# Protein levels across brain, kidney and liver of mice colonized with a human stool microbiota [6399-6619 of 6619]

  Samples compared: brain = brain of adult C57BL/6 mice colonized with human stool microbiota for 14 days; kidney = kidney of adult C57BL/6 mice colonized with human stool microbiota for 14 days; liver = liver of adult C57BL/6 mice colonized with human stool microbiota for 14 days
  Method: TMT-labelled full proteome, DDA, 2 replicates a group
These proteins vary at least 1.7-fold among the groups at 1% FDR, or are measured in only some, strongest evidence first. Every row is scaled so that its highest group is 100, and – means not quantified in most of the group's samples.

  Plxna3 – Plexin-A3 — brain = 100, kidney = 57, liver = 64
  Prr3 – Proline-rich protein 3 — brain = 100, kidney = 76, liver = 57
  Btbd7 – BTB/POZ domain-containing protein 7 — brain = 66, kidney = 48, liver = 100
  Adck1 – AarF domain-containing protein kinase 1 — brain = 96, kidney = 100, liver = 58
  Brix1 – Ribosome biogenesis protein BRX1 homolog — brain = 57, kidney = 84, liver = 100
  Uqcc3 – Ubiquinol-cytochrome-c reductase complex assembly factor 3 — brain = 57, kidney = 100, liver = 88
  Smg5 – Nonsense-mediated mRNA decay factor SMG5 — brain = 100, kidney = 64, liver = 57
  Myo1g – Unconventional myosin-Ig — brain = 57, kidney = 90, liver = 100
  Slc22a3 – Solute carrier family 22 member 3 — brain = 55, kidney = 58, liver = 100
  Kcnj12 – ATP-sensitive inward rectifier potassium channel 12 — brain = 100, kidney = 67, liver = 57
  Wdr76 – WD repeat-containing protein 76 — brain = 51, kidney = 62, liver = 100
  Hsd17b7 – 3-keto-steroid reductase/17-beta-hydroxysteroid dehydrogenase 7 — brain = 56, kidney = 60, liver = 100
  Exoc2 – Exocyst complex component 2 — brain = 100, kidney = 71, liver = 57
  Fam20c – Extracellular serine/threonine protein kinase FAM20C — brain = 100, kidney = 57, liver = 82
  Psma1 – Proteasome subunit alpha type-1 — brain = 60, kidney = 58, liver = 100
  Slk – STE20-like serine/threonine-protein kinase — brain = 100, kidney = 71, liver = 57
  Srxn1 – Sulfiredoxin-1 — brain = 57, kidney = 86, liver = 100
  Kat6a – Histone acetyltransferase KAT6A — brain = 100, kidney = 57, liver = 40
  Arpin – Arpin — brain = 100, kidney = 80, liver = 57
  Atp12a – Potassium-transporting ATPase alpha chain 2 — brain = 100, kidney = 53, liver = 60
  Rhbdf1 – Inactive rhomboid protein 1 — brain = 77, kidney = 100, liver = 48
  Pomp – Proteasome maturation protein — brain = 58, kidney = 63, liver = 100
  Ndst2 – Bifunctional heparan sulfate N-deacetylase/N-sulfotransferase 2 — brain = 57, kidney = 71, liver = 100
  Plpp1 – Phospholipid phosphatase 1 — brain = 57, kidney = 100, liver = 64
  Dnajc7 – DnaJ homolog subfamily C member 7 — brain = 100, kidney = 57, liver = 90
  Habp2 – Factor VII-activating protease — brain = 57, kidney = 82, liver = 100
  Nanos1 – Nanos homolog 1 — brain = 56, kidney = 77, liver = 100
  Flt4 – Vascular endothelial growth factor receptor 3 — brain = 57, kidney = 76, liver = 100
  Ranbp9 – Ran-binding protein 9 — brain = 100, kidney = 58, liver = 62
  Gabpb2 – GA-binding protein subunit beta-2 — brain = 57, kidney = 100, liver = 86
  Trip11 – Thyroid hormone receptor interactor 11 — brain = 58, kidney = 100, liver = 93
  Trappc2l – Trafficking protein particle complex subunit 2-like protein — brain = 100, kidney = 77, liver = 57
  Rpe – Ribulose-phosphate 3-epimerase — brain = 41, kidney = 69, liver = 100
  Nab1 – NGFI-A-binding protein 1 — brain = 57, kidney = 85, liver = 100
  Tpst2 – Protein-tyrosine sulfotransferase 2 — brain = 57, kidney = 54, liver = 100
  Sowaha – Ankyrin repeat domain-containing protein SOWAHA — brain = 100, kidney = 65, liver = 57
  Kcnj11 – ATP-sensitive inward rectifier potassium channel 11 — brain = 83, kidney = 57, liver = 100
  Dbh – Dopamine beta-hydroxylase — brain = 100, kidney = 57, liver = 58
  Zfp266 – Zinc finger protein 266 — brain = 57, kidney = 71, liver = 100
  Hspa13 – Heat shock 70 kDa protein 13 — brain = 67, kidney = 57, liver = 100
  Atp13a2 – Polyamine-transporting ATPase 13A2 — brain = 100, kidney = 52, liver = 95
  Rrp9 – U3 small nucleolar RNA-interacting protein 2 — brain = 57, kidney = 76, liver = 100
  Q8VCE4 – Uncharacterized protein C9orf40 homolog — brain = 100, kidney = 59, liver = 56
  Arl1 – ADP-ribosylation factor-like protein 1 — brain = 57, kidney = 91, liver = 100
  Mtfmt – Methionyl-tRNA formyltransferase, mitochondrial — brain = 58, kidney = 91, liver = 100
  Polr1b – DNA-directed RNA polymerase I subunit RPA2 — brain = 57, kidney = 84, liver = 100
  Pmpcb – Mitochondrial-processing peptidase subunit beta — brain = 57, kidney = 100, liver = 82
  Igfbp3 – Insulin-like growth factor-binding protein 3 — brain = 52, kidney = 100, liver = 67
  Uggt1 – UDP-glucose:glycoprotein glucosyltransferase 1 — brain = 57, kidney = 76, liver = 100
  Cyp2j9 – Cytochrome P450 CYP2J9 — brain = 100, kidney = 57, liver = 68
  Mbd2 – Methyl-CpG-binding domain protein 2 — brain = 57, kidney = 100, liver = 80
  Cntnap5a – Contactin-associated protein like 5-1 — brain = 100, kidney = 73, liver = 55
  Dync2li1 – Cytoplasmic dynein 2 light intermediate chain 1 — brain = 100, kidney = 97, liver = 55
  Ajuba – LIM domain-containing protein ajuba — brain = 58, kidney = 87, liver = 100
  Rbpj – Recombining binding protein suppressor of hairless — brain = 100, kidney = 66, liver = 58
  Tuft1 – Tuftelin — brain = 57, kidney = 100, liver = 76
  Csnk1g3 – Casein kinase I isoform gamma-3 — brain = 100, kidney = 81, liver = 56
  Mxra7 – Matrix-remodeling-associated protein 7 — brain = 100, kidney = 71, liver = 57
  Znf503 – Zinc finger protein 503 — brain = 57, kidney = 100, liver = 69
  Lyrm1 – LYR motif-containing protein 1 — brain = 100, kidney = 75, liver = 57
  Tatdn3 – Putative deoxyribonuclease TATDN3 — brain = 57, kidney = 70, liver = 100
  Pcdhga3 – Protocadherin gamma A3 — brain = 100, kidney = 57, liver = 81
  Poglut3 – Protein O-glucosyltransferase 3 — brain = 57, kidney = 84, liver = 100
  Rhou – Rho-related GTP-binding protein RhoU — brain = 100, kidney = 57, liver = 85
  Ag2 – Uncharacterized protein C11orf96 homolog — brain = 100, kidney = 70, liver = 57
  Ptpn4 – Tyrosine-protein phosphatase non-receptor type 4 — brain = 100, kidney = 54, liver = 55
  Aimp2 – Aminoacyl tRNA synthase complex-interacting multifunctional protein 2 — brain = 57, kidney = 72, liver = 100
  Eif3l – Eukaryotic translation initiation factor 3 subunit L — brain = 57, kidney = 77, liver = 100
  Dpf1 – Zinc finger protein neuro-d4 — brain = 100, kidney = 54, liver = 68
  Golga4 – Golgin subfamily A member 4 — brain = 57, kidney = 100, liver = 72
  Map3k20 – Mitogen-activated protein kinase kinase kinase 20 — brain = 57, kidney = 76, liver = 100
  Abtb1 – Ankyrin repeat and BTB/POZ domain-containing protein 1 — brain = 100, kidney = 55, liver = 68
  Tef – Thyrotroph embryonic factor — brain = 100, kidney = 83, liver = 58
  Ssh2 – Protein phosphatase Slingshot homolog 2 — brain = 100, kidney = 57, liver = 81
  Mettl15 – 12S rRNA N(4)-cytidine methyltransferase METTL15 — brain = 58, kidney = 100, liver = 68
  Grsf1 – G-rich sequence factor 1 — brain = 58, kidney = 100, liver = 85
  Ptk2 – Focal adhesion kinase 1 — brain = 100, kidney = 72, liver = 57
  Psma6 – Proteasome subunit alpha type-6 — brain = 57, kidney = 55, liver = 100
  Hapln1 – Hyaluronan and proteoglycan link protein 1 — brain = 100, kidney = 80, liver = 54
  Nop58 – Nucleolar protein 58 — brain = 58, kidney = 68, liver = 100
  S100pbp – S100P-binding protein — brain = 92, kidney = 54, liver = 100
  Slc26a2 – Sulfate transporter — brain = 54, kidney = 78, liver = 100
  Ccn2 – CCN family member 2 — brain = 100, kidney = 68, liver = 58
  Gm56451 – Predicted gene, 56451 — brain = 71, kidney = 100, liver = 58
  Exosc2 – Exosome complex component RRP4 — brain = 58, kidney = 83, liver = 100
  Ldha – L-lactate dehydrogenase A chain — brain = 57, kidney = 83, liver = 100
  Tango2 – Transport and Golgi organization 2 homolog — brain = 57, kidney = 100, liver = 75
  Rcn1 – Reticulocalbin-1 — brain = 100, kidney = 58, liver = 70
  Tarbp2 – RISC-loading complex subunit TARBP2 — brain = 58, kidney = 69, liver = 100
  Tra2a – Transformer-2 protein homolog alpha — brain = 100, kidney = 55, liver = 60
  Lrch1 – Leucine-rich repeat and calponin homology domain-containing protein 1 — brain = 100, kidney = 75, liver = 58
  Nisch – Nischarin — brain = 100, kidney = 72, liver = 58
  Uprt – Uracil phosphoribosyltransferase homolog — brain = 100, kidney = 73, liver = 58
  Tfam – Transcription factor A, mitochondrial — brain = 58, kidney = 100, liver = 78
  Samd10 – Sterile alpha motif domain-containing protein 10 — brain = 100, kidney = 79, liver = 54
  Ndufaf8 – NADH dehydrogenase [ubiquinone] 1 alpha subcomplex assembly factor 8 — brain = 49, kidney = 100, liver = 80
  Prkaa2 – 5'-AMP-activated protein kinase catalytic subunit alpha-2 — brain = 57, kidney = 87, liver = 100
  Fbxo25 – F-box only protein 25 — brain = 100, kidney = 75, liver = 58
  Tsku – Tsukushi — brain = 55, kidney = 61, liver = 100
  Dhdds – Dehydrodolichyl diphosphate synthase complex subunit Dhdds — brain = 56, kidney = 100, liver = 52
  Diablo – Diablo IAP-binding mitochondrial protein — brain = 55, kidney = 100, liver = 82
  Cdr2 – Cerebellar degeneration-related protein 2 — brain = 53, kidney = 100, liver = 88
  Ift122 – Intraflagellar transport protein 122 homolog — brain = 89, kidney = 100, liver = 57
  Sestd1 – SEC14 domain and spectrin repeat-containing protein 1 — brain = 100, kidney = 77, liver = 53
  Snrpe – Small nuclear ribonucleoprotein E — brain = 64, kidney = 57, liver = 100
  Ndufab1 – Acyl carrier protein, mitochondrial — brain = 58, kidney = 100, liver = 57
  Rnh1 – Ribonuclease inhibitor — brain = 55, kidney = 76, liver = 100
  Cntnap5b – Contactin-associated protein like 5-2 — brain = 100, kidney = 54, liver = 61
  Brms1l – Breast cancer metastasis-suppressor 1-like protein — brain = 100, kidney = 85, liver = 58
  Azi2 – 5-azacytidine-induced protein 2 — brain = 100, kidney = 61, liver = 57
  Usp35 – Ubiquitin-specific peptidase 35 — brain = 100, kidney = 56, liver = 63
  Slc30a9 – Proton-coupled zinc antiporter SLC30A9, mitochondrial — brain = 83, kidney = 100, liver = 58
  Nucb2 – Nucleobindin-2 — brain = 51, kidney = 100, liver = 53
  Klhl14 – Kelch-like protein 14 — brain = 69, kidney = 100, liver = 49
  Sema5a – Semaphorin-5A — brain = 100, kidney = 49, liver = 48
  Fam221a – Protein FAM221A — brain = 100, kidney = 66, liver = 54
  Lman2l – VIP36-like protein — brain = 78, kidney = 100, liver = 55
  Tarbp1 – tRNA (guanosine(18)-2'-O)-methyltransferase TARBP1 — brain = 51, kidney = 97, liver = 100
  Ypel2 – Protein yippee-like 2 — brain = 56, kidney = 75, liver = 100
  Ighv14-2 – Immunoglobulin heavy variable 14-2 — brain = 41, kidney = 100, liver = 99
  Akap8l – A-kinase anchor protein 8-like — brain = 100, kidney = 58, liver = 53
  Phlpp2 – PH domain leucine-rich repeat-containing protein phosphatase 2 — brain = 100, kidney = 59, liver = 53
  Hpn – Serine protease hepsin — brain = 57, kidney = 80, liver = 100
  Cyp26b1 – Cytochrome P450 26B1 — brain = 66, kidney = 56, liver = 100
  Srrm2 – Serine/arginine repetitive matrix protein 2 — brain = 100, kidney = 71, liver = 53
  Tspan31 – Tetraspanin-31 — brain = 42, kidney = 58, liver = 100
  Mfsd2a – Sodium-dependent lysophosphatidylcholine symporter 1 — brain = 100, kidney = 81, liver = 58
  Themis2 – Protein THEMIS2 — brain = 52, kidney = 72, liver = 100
  Acbd6 – Acyl-CoA-binding domain-containing protein 6 — brain = 100, kidney = 50, liver = 57
  Mast4 – Microtubule-associated serine/threonine-protein kinase 4 — brain = 100, kidney = 72, liver = 53
  Gfer – FAD-linked sulfhydryl oxidase ALR — brain = 51, kidney = 85, liver = 100
  Gnptg – N-acetylglucosamine-1-phosphotransferase subunit gamma — brain = 56, kidney = 83, liver = 100
  Naaladl2 – N-acetylated alpha-linked acidic dipeptidase-like 2 — brain = 56, kidney = 55, liver = 100
  Ankmy2 – Ankyrin repeat and MYND domain-containing protein 2 — brain = 100, kidney = 61, liver = 50
  Mreg – Melanoregulin — brain = 97, kidney = 56, liver = 100
  Bag4 – BAG family molecular chaperone regulator 4 — brain = 100, kidney = 56, liver = 58
  Itm2b – Integral membrane protein 2B — brain = 87, kidney = 100, liver = 57
  Sh3bgrl – Adapter Sh3bgrl — brain = 79, kidney = 57, liver = 100
  Slc45a1 – Proton-associated sugar transporter A — brain = 100, kidney = 50, liver = 52
  B4galnt3 – Beta-1,4-N-acetylgalactosaminyltransferase 3 — brain = 57, kidney = 100, liver = 58
  Col6a6 – Collagen alpha-6(VI) chain — brain = 51, kidney = 92, liver = 100
  Timm22 – Mitochondrial import inner membrane translocase subunit Tim22 — brain = 100, kidney = 89, liver = 52
  Sec31b – Protein transport protein Sec31B — brain = 52, kidney = 96, liver = 100
  Tmem245 – Transmembrane protein 245 — brain = 100, kidney = 82, liver = 56
  Arl6ip1 – ADP-ribosylation factor-like protein 6-interacting protein 1 — brain = 56, kidney = 100, liver = 62
  Fbxw2 – F-box/WD repeat-containing protein 2 — brain = 53, kidney = 58, liver = 100
  Rnps1 – RNA-binding protein with serine-rich domain 1 — brain = 100, kidney = 70, liver = 47
  Mrc2 – C-type mannose receptor 2 — brain = 57, kidney = 100, liver = 60
  Nhej1 – Non-homologous end-joining factor 1 — brain = 54, kidney = 100, liver = 77
  Gabrd – Gamma-aminobutyric acid receptor subunit delta — brain = 100, kidney = 54, liver = 53
  Abcd2 – ATP-binding cassette sub-family D member 2 — brain = 100, kidney = 55, liver = 73
  Cmklr1 – Chemerin-like receptor 1 — brain = 51, kidney = 100, liver = 53
  Tanc1 – Protein TANC1 — brain = 100, kidney = 84, liver = 57
  Klc3 – Kinesin light chain 3 — brain = 100, kidney = 93, liver = 55
  Egr1 – Early growth response protein 1 — brain = 100, kidney = 45, liver = 68
  Znf629 – Zinc finger protein 629 — brain = 57, kidney = 99, liver = 100
  S100a9 – Protein S100-A9 — brain = 51, kidney = 63, liver = 100
  Sdhaf2 – Succinate dehydrogenase assembly factor 2, mitochondrial — brain = 58, kidney = 100, liver = 86
  Zfp395 – Zinc finger protein 395 — brain = 56, kidney = 63, liver = 100
  Hist2h2aa1 – Histone H2A type 2-A — brain = 66, kidney = 100, liver = 53
  Atrnl1 – Attractin-like protein 1 — brain = 100, kidney = 74, liver = 56
  Fam151b – Protein FAM151B — brain = 76, kidney = 49, liver = 100
  Pag1 – Phosphoprotein associated with glycosphingolipid-enriched microdomains 1 — brain = 100, kidney = 66, liver = 53
  Serpinb9 – Leukocyte elastase inhibitor — brain = 57, kidney = 100, liver = 66
  Nicn1 – Nicolin-1 — brain = 100, kidney = 55, liver = 72
  Smap – Small acidic protein — brain = 100, kidney = 63, liver = 56
  Plec – Plectin — brain = 100, kidney = 57, liver = 59
  Cdc42ep2 – Cdc42 effector protein 2 — brain = 100, kidney = 55, liver = 72
  Mbnl1 – Muscleblind-like protein 1 — brain = 46, kidney = 61, liver = 100
  Col5a1 – Collagen alpha-1(V) chain — brain = 58, kidney = 100, liver = 55
  Dennd2a – DENN domain-containing protein 2A — brain = 48, kidney = 53, liver = 100
  Sytl5 – Synaptotagmin-like protein 5 — brain = 86, kidney = 57, liver = 100
  Pknox1 – Homeobox protein PKNOX1 — brain = 100, kidney = 82, liver = 57
  Aagab – Alpha- and gamma-adaptin-binding protein p34 — brain = 57, kidney = 100, liver = 90
  Cdadc1 – Cytidine and dCMP deaminase domain-containing protein 1 — brain = 100, kidney = 52, liver = 85
  Neurod2 – Neurogenic differentiation factor 2 — brain = 100, kidney = 56, liver = 69
  Hk2 – Hexokinase-2 — brain = 75, kidney = 100, liver = 55
  Piga – Phosphatidylinositol N-acetylglucosaminyltransferase subunit A — brain = 56, kidney = 100, liver = 97
  Znf276 – Zinc finger protein 276 — brain = 100, kidney = 71, liver = 56
  Mllt3 – Protein AF-9 — brain = 55, kidney = 88, liver = 100
  Tafa2 – Chemokine-like protein TAFA-2 — brain = 100, kidney = 57, liver = 86
  Srebf2 – Sterol regulatory element-binding protein 2 — brain = 82, kidney = 56, liver = 100
  Tmed3 – Transmembrane emp24 domain-containing protein 3 — brain = 57, kidney = 88, liver = 100
  Hdac8 – Histone deacetylase 8 — brain = 100, kidney = 56, liver = 63
  Plaat3 – Phospholipase A and acyltransferase 3 — brain = 100, kidney = 56, liver = 55
  Gramd4 – GRAM domain-containing protein 4 — brain = 100, kidney = 72, liver = 55
  Dpy19l4 – Probable C-mannosyltransferase DPY19L4 — brain = 56, kidney = 61, liver = 100
  Ctif – CBP80/20-dependent translation initiation factor — brain = 92, kidney = 57, liver = 100
  Clec14a – C-type lectin domain family 14 member A — brain = 54, kidney = 100, liver = 78
  Traf3ip1 – TRAF3-interacting protein 1 — brain = 57, kidney = 100, liver = 63
  Elmod3 – ELMO domain-containing protein 3 — brain = 100, kidney = 88, liver = 58
  Mertk – Tyrosine-protein kinase Mer — brain = 100, kidney = 82, liver = 55
  Timm13 – Mitochondrial import inner membrane translocase subunit Tim13 — brain = 57, kidney = 81, liver = 100
  Ifit3b – Interferon-induced protein with tetratricopeptide repeats 3B — brain = 54, kidney = 89, liver = 100
  Fuom – Fucose mutarotase — brain = 53, kidney = 100, liver = 93
  Llph – Protein LLP homolog — brain = 54, kidney = 96, liver = 100
  Marveld1 – MARVEL domain-containing protein 1 — brain = 52, kidney = 100, liver = 85
  Coq7 – NADPH-dependent 3-demethoxyubiquinone 3-hydroxylase, mitochondrial — brain = 53, kidney = 99, liver = 100
  Fam118a – Protein FAM118A — brain = 100, kidney = 71, liver = 58
  Heg1 – Protein HEG homolog 1 — brain = 100, kidney = 84, liver = 57
  Pcdhb1 – Protocadherin beta 1 — brain = 100, kidney = 57, liver = 84
  Ighv1-76 – Immunoglobulin heavy variable 1-76 — brain = 53, kidney = 86, liver = 100
  Jtb – Protein JTB — brain = 51, kidney = 96, liver = 100
  Lama2 – Laminin subunit alpha-2 — brain = 100, kidney = 90, liver = 56
  Fgd1 – FYVE, RhoGEF and PH domain-containing protein 1 — brain = 100, kidney = 58, liver = 54
  Cacng4 – Voltage-dependent calcium channel gamma-4 subunit — brain = 100, kidney = 55, liver = 63
  Gmds – GDP-mannose 4,6 dehydratase — brain = 92, kidney = 100, liver = 56
  Scn9a – Sodium channel protein type 9 subunit alpha — brain = 100, kidney = 51, liver = 62
  Plce1 – 1-phosphatidylinositol 4,5-bisphosphate phosphodiesterase epsilon-1 — brain = 57, kidney = 100, liver = 74
  St6galnac4 – Alpha-N-acetyl-neuraminyl-2,3-beta-galactosyl-1,3-N-acetyl-galactosaminide alpha-2,6-sialyltransferase — brain = 100, kidney = 57, liver = 61
  Rbm48 – RNA-binding protein 48 — brain = 56, kidney = 68, liver = 100
  Bcl2 – Apoptosis regulator Bcl-2 — brain = 86, kidney = 100, liver = 56
  Abcd4 – Lysosomal cobalamin transporter ABCD4 — brain = 56, kidney = 100, liver = 69
  Rlim – E3 ubiquitin-protein ligase RLIM — brain = 55, kidney = 100, liver = 71
  Mdc1 – Mediator of DNA damage checkpoint protein 1 — brain = 55, kidney = 66, liver = 100
  Bfar – Bifunctional apoptosis regulator — brain = 66, kidney = 55, liver = 100
  Zfp444 – Zinc finger protein 444 — brain = 56, kidney = 100, liver = 73
  Arhgap28 – Rho GTPase-activating protein 28 — brain = 70, kidney = 100, liver = 57
  Utp23 – rRNA-processing protein UTP23 homolog — brain = 57, kidney = 80, liver = 100
  Kirrel1 – Kin of IRRE-like protein 1 — brain = 75, kidney = 100, liver = 56
  Adam17 – Disintegrin and metalloproteinase domain-containing protein 17 — brain = 58, kidney = 100, liver = 87